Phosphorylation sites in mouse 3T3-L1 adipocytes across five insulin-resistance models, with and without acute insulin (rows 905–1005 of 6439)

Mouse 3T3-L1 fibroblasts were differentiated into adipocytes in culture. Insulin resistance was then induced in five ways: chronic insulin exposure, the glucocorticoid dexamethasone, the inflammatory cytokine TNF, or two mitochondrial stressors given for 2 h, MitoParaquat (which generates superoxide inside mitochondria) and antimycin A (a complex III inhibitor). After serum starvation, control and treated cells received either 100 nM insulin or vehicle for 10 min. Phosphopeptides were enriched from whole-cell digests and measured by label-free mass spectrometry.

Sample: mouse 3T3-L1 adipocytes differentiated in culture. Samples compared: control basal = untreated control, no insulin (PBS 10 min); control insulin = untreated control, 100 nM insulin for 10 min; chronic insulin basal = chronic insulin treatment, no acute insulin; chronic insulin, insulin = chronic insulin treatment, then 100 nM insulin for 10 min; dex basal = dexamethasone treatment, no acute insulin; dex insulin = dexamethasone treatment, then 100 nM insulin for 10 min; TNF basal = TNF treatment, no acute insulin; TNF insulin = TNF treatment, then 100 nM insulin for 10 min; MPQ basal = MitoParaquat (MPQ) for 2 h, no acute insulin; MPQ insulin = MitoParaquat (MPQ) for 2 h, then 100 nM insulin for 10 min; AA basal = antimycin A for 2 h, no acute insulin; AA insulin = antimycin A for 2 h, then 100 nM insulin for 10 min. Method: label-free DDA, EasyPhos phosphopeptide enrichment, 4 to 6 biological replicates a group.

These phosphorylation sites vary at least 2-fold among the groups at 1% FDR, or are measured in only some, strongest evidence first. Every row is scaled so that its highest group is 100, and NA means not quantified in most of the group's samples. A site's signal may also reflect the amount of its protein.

gene	residue	accession	protein_name	control basal	control insulin	chronic insulin basal	chronic insulin, insulin	dex basal	dex insulin	TNF basal	TNF insulin	MPQ basal	MPQ insulin	AA basal	AA insulin
Tor1aip1	S201	Q921T2	Torsin-1A-interacting protein 1	7	83	NA	13	NA	86	9	60	12	100	NA	56
Stim1	T517	P70302	Stromal interaction molecule 1	8	5	8	1	96	83	5	7	12	3	100	61
Micall2	S768	Q3TN34	MICAL-like protein 2	26	25	37	42	NA	8	100	70	36	28	25	24
Polr1g	S170	Q76KJ5	DNA-directed RNA polymerase I subunit RPA34	18	33	19	12	31	45	100	91	21	32	20	24
Lpin1	S328	Q91ZP3	Phosphatidate phosphatase LPIN1	57	59	51	35	100	96	21	21	58	52	62	61
Zyx	S272	Q62523	Zyxin	35	44	33	50	18	32	93	100	30	47	29	36
Acacb	S185	E9Q4Z2	Acetyl-CoA carboxylase 2	46	12	17	5	100	77	10	7	33	13	79	79
Limch1	S217	Q3UH68	LIM and calponin homology domains-containing protein 1	74	65	40	60	26	12	96	78	96	83	100	62
Agfg1	Y327	Q8K2K6	Arf-GAP domain and FG repeat-containing protein 1	93	74	60	43	29	24	47	34	100	82	78	57
Pom121	S116	Q8K3Z9	Nuclear envelope pore membrane protein POM 121	NA	75	NA	8	NA	100	NA	39	NA	75	NA	53
Rps6ka1	S358	P18653	Ribosomal protein S6 kinase alpha-1	NA	100	NA	17	NA	89	NA	59	NA	89	NA	57
Bltp3a	S753	B2KF50	Bridge-like lipid transfer protein family member 3A	11	14	10	5	36	52	5	10	9	15	NA	100
Phc3	S840	Q8CHP6	Polyhomeotic-like protein 3	37	81	29	32	59	100	34	63	40	88	28	58
Ranbp2	T2342	Q9ERU9	E3 SUMO-protein ligase RanBP2	NA	100	NA	NA	NA	96	9	63	37	85	21	69
Lin9	S65	Q8C735	Protein lin-9 homolog	NA	100	NA	13	NA	100	NA	57	NA	77	NA	44
Map1a	S1789	Q9QYR6	Microtubule-associated protein 1A	60	56	86	100	29	25	81	75	61	65	67	58
Itgav	T1044	P43406	Integrin alpha-V	87	91	97	98	31	27	77	84	86	99	96	100
Ppp4r2	S226	Q0VGB7	Serine/threonine-protein phosphatase 4 regulatory subunit 2	26	78	31	39	32	100	58	91	25	87	26	54
Sh3kbp1	S553	Q8R550	SH3 domain-containing kinase-binding protein 1	43	36	52	60	25	20	100	84	45	49	49	37
Cdc42bpb	S1688	Q7TT50	Serine/threonine-protein kinase MRCK beta	100	15	78	29	77	15	51	9	85	13	72	30
Zyx	S336	Q62523	Zyxin	37	61	47	62	19	53	94	100	25	54	27	44
Synpo	S202	Q8CC35	Synaptopodin	38	31	39	35	17	9	100	83	54	45	44	53
Polr1f	S325	Q78WZ7	DNA-directed RNA polymerase I subunit RPA43	26	27	32	44	35	27	100	86	24	19	21	22
Dcst2	S554	A0A140LIJ0	DC-STAMP domain-containing protein 2	85	9	NA	NA	NA	NA	43	NA	100	NA	42	17
Thrap3	S238	Q569Z6	Thyroid hormone receptor-associated protein 3	25	77	25	31	34	100	31	61	34	99	41	75
Lmna	S398	P48678	Prelamin-A/C	10	18	13	8	82	100	8	6	17	18	18	17
Rbm14	S618	Q8C2Q3	RNA-binding protein 14	47	75	25	33	64	100	31	46	47	73	85	100
Epb41l2	S38	O70318	Band 4.1-like protein 2	69	76	99	100	30	32	60	56	71	70	56	55
Unc119	S41	Q9Z2R6	Protein unc-119 homolog A	38	43	100	72	14	16	37	30	44	44	62	54
Cobll1	S993	Q3UMF0	Cordon-bleu protein-like 1	33	36	67	68	100	87	45	41	30	35	34	32
Pde3b	S420	Q61409	cGMP-inhibited 3',5'-cyclic phosphodiesterase 3B	9	NA	5	64	5	54	5	100	8	NA	7	NA
Tns1	Y753	E9Q0S6	Tensin-1	24	17	NA	3	72	100	NA	9	15	15	67	68
Nab2	S6	Q61127	NGFI-A-binding protein 2	32	26	87	100	17	17	39	32	32	29	32	28
Gab1	S420	Q9QYY0	GRB2-associated-binding protein 1	10	92	20	34	17	93	10	65	10	100	15	65
Synpo	S833	Q8CC35	Synaptopodin	48	32	43	45	13	2	100	92	63	53	57	36
Raph1	S850	F2Z3U3	Ras association (RalGDS/AF-6) and pleckstrin homology domains 1	96	17	96	73	100	31	48	17	57	8	31	NA
Marcks	S138	P26645	Myristoylated alanine-rich C-kinase substrate	80	78	100	86	13	14	90	94	45	56	43	43
Flnb	S1505	Q80X90	Filamin-B	66	68	87	71	21	15	93	100	46	47	40	36
Nrip1	S672	Q8CBD1	Nuclear receptor-interacting protein 1	37	42	21	18	100	90	16	18	40	52	27	30
Tpx2	S737	A2APB8	Targeting protein for Xklp2	18	15	13	13	NA	NA	100	98	NA	9	NA	NA
Golga4	S41	Q91VW5	Golgin subfamily A member 4	28	65	34	82	60	89	36	87	33	100	52	81
Dop1b	S1167	Q3UHQ6	Protein DOP1B	43	90	28	100	16	43	24	73	33	92	23	56
Akt2	S126	Q60823	RAC-beta serine/threonine-protein kinase	70	100	17	48	9	18	21	56	58	100	41	69
Wasl	Y253	Q91YD9	Actin nucleation-promoting factor WASL	82	62	100	82	56	46	33	22	90	64	75	61
Cic	S2299	Q924A2	Protein capicua homolog	13	73	19	45	18	71	15	100	11	77	23	56
Filip1l	S1047	Q6P6L0	Filamin A-interacting protein 1-like	38	38	46	54	24	18	97	100	35	41	36	40
Cdk1/Cdk2/Cdk3	T14 and/or Y15	P11440	Cyclin-dependent kinase 1	19	26	18	18	10	13	100	90	10	9	14	11
Esf1	S156	Q3V1V3	ESF1 homolog	30	25	32	37	32	26	100	81	32	30	32	28
Fam162a	S132	Q9D6U8	Protein FAM162A	45	40	28	26	52	58	100	94	40	42	41	37
Srrm2	S1455	Q8BTI8	Serine/arginine repetitive matrix protein 2	81	41	53	NA	NA	2	29	NA	35	47	57	100
Rrn3	S42	B2RS91	RNA polymerase I-specific transcription initiation factor RRN3	38	100	17	62	36	78	22	53	40	84	7	60
Tbx18	S127 and/or T137	Q9EPZ6	T-box transcription factor TBX18	28	29	30	32	19	20	100	86	29	28	28	28
Pcyt1a	S323	P49586	Choline-phosphate cytidylyltransferase A	83	70	90	76	37	26	79	63	98	76	100	92
Sh3pxd2a	S993	O89032	SH3 and PX domain-containing protein 2A	29	27	23	27	100	61	25	24	25	21	73	77
Hcar2	T324	Q9EP66	Hydroxycarboxylic acid receptor 2	76	87	49	46	6	10	49	73	100	77	62	66
Ahnak	S5393	E9Q616	AHNAK nucleoprotein	25	18	46	62	40	28	100	62	46	36	54	42
Akt2	Y456	Q60823	RAC-beta serine/threonine-protein kinase	16	55	5	2	NA	33	9	22	6	45	2	100
Irs1	Y460	P35569	Insulin receptor substrate 1	NA	77	NA	48	NA	88	NA	10	NA	93	NA	100
Nup153	S822	E9Q3G8	Nuclear pore complex protein Nup153	23	70	25	35	30	100	18	45	25	57	25	54
Ppp1r12a	S909	Q9DBR7	Protein phosphatase 1 regulatory subunit 12A	28	27	24	19	90	40	36	34	29	29	100	78
Prkag2	S196	Q91WG5	5'-AMP-activated protein kinase subunit gamma-2	44	100	38	81	29	75	20	56	39	87	28	64
Stim1	S575	P70302	Stromal interaction molecule 1	48	34	33	57	53	100	33	31	42	41	33	27
Marcks	S171	P26645	Myristoylated alanine-rich C-kinase substrate	78	69	88	100	24	18	81	72	76	66	82	71
Slc9a6	T667	A1L3P4	Sodium/hydrogen exchanger 6	9	4	5	15	15	23	NA	NA	6	7	77	100
Lpin1	S483	Q91ZP3	Phosphatidate phosphatase LPIN1	30	32	33	36	62	100	14	15	30	26	17	24
Nifk	S270	Q91VE6	MKI67 FHA domain-interacting nucleolar phosphoprotein	31	99	11	12	23	100	29	66	30	82	19	69
Limch1	T215	Q3UH68	LIM and calponin homology domains-containing protein 1	77	70	44	60	26	12	96	78	96	83	100	71
Errfi1	S72	Q99JZ7	ERBB receptor feedback inhibitor 1	NA	10	NA	10	NA	100	NA	9	NA	11	NA	6
Dpysl2	T509	O08553	Dihydropyrimidinase-related protein 2	50	40	57	43	NA	12	100	65	50	40	50	31
Hmga1	S9	P17095	High mobility group protein HMG-I/HMG-Y	48	31	9	11	43	36	77	100	49	55	27	31
Ncapd2	T1319	Q8K2Z4	Condensin complex subunit 1	26	16	16	5	5	17	65	100	22	17	16	17
Bod1l	S2907	E9Q6J5	Biorientation of chromosomes in cell division protein 1-like 1	13	82	10	64	15	70	14	90	13	100	9	66
Sipa1l2	S1488	Q80TE4	Signal-induced proliferation-associated 1-like protein 2	62	53	93	100	30	26	53	44	60	57	60	51
Steap3	S20	Q8CI59	Metalloreductase STEAP3	88	78	49	38	16	16	80	100	89	68	84	85
Frmd6	S544	Q8C0V9	FERM domain-containing protein 6	69	58	51	54	24	21	100	68	65	57	59	51
Sash1	S500	P59808	SAM and SH3 domain-containing protein 1	36	32	33	36	97	79	100	95	38	37	60	54
Ubxn1	S200	Q922Y1	UBX domain-containing protein 1	22	81	25	37	29	100	36	64	20	87	22	51
Tut7	S705	Q5BLK4	Terminal uridylyltransferase 7	42	62	20	24	14	32	77	100	28	40	27	37
Tbc1d4	S324	Q8BYJ6	TBC1 domain family member 4	NA	65	NA	17	NA	100	NA	31	NA	55	NA	46
Mknk2	S220	Q8CDB0	MAP kinase-interacting serine/threonine-protein kinase 2	17	93	NA	43	NA	75	19	36	26	100	15	39
Tasor	S339	Q69ZR9	Protein TASOR	16	100	NA	15	10	55	7	58	21	78	15	75
Bhlhe40	S383	O35185	Class E basic helix-loop-helix protein 40	66	56	100	97	27	23	69	69	58	47	50	48
Frat1	S252	P70339	Proto-oncogene FRAT1	99	63	28	22	24	17	78	57	100	94	92	81
Jcad	S1245	Q5DTX6	Junctional cadherin 5-associated protein	26	27	78	100	37	25	28	23	28	23	20	19
Zfp36l2	S280 and/or S286	P23949	mRNA decay activator protein ZFP36L2	28	45	96	100	6	45	30	47	14	45	NA	37
Ppp1r3d	S113	A2AJW4	Protein phosphatase 1 regulatory subunit	97	30	26	14	38	NA	56	NA	100	26	93	38
Ndrg2	S353	Q9QYG0	Protein NDRG2	3	20	7	20	35	100	3	3	4	18	3	5
Caskin2	S916	Q8VHK1	Caskin-2	NA	38	2	32	NA	100	NA	38	2	38	1	42
Tnk2	S800	O54967	Activated CDC42 kinase 1	100	77	76	56	30	27	66	53	88	66	66	60
Trip10	S351	Q8CJ53	Cdc42-interacting protein 4	18	48	18	52	30	100	22	50	15	70	20	41
Plekhm1	S491	Q7TSI1	Pleckstrin homology domain-containing family M member 1	46	40	18	22	41	31	25	25	33	42	100	93
Nup35	S25	Q8R4R6	Nucleoporin NUP35	7	100	10	NA	8	74	NA	69	NA	75	NA	42
Fam241a	S14	Q9CZL2	Uncharacterized protein FAM241A	86	91	93	100	19	26	49	63	80	66	58	56
Arfip2	T75	Q8K221	Arfaptin-2	15	37	28	9	17	100	13	36	5	65	NA	35
Lmnb1	S392 and/or S394	P14733	Lamin-B1	23	24	32	29	50	42	100	91	22	24	28	24
Lmo7	S194	E9PYF4	LIM domain only 7	31	23	29	24	100	78	34	27	32	28	41	32
Nfkb2	T439	Q9WTK5	Nuclear factor NF-kappa-B p100 subunit	20	17	20	19	6	7	NA	100	21	23	18	19
Gorab	S82	Q8BRM2	RAB6-interacting golgin	46	38	100	97	32	26	65	58	53	47	54	44
Rtkn	S106	Q8C6B2	Rhotekin	34	100	36	51	28	55	29	60	31	74	31	67
Cic	T408 and/or S421	Q924A2	Protein capicua homolog	21	59	8	16	60	100	19	32	17	65	22	36
Bag3	S270 and/or S274	Q9JLV1	BAG family molecular chaperone regulator 3	58	35	83	100	28	24	62	42	65	46	43	27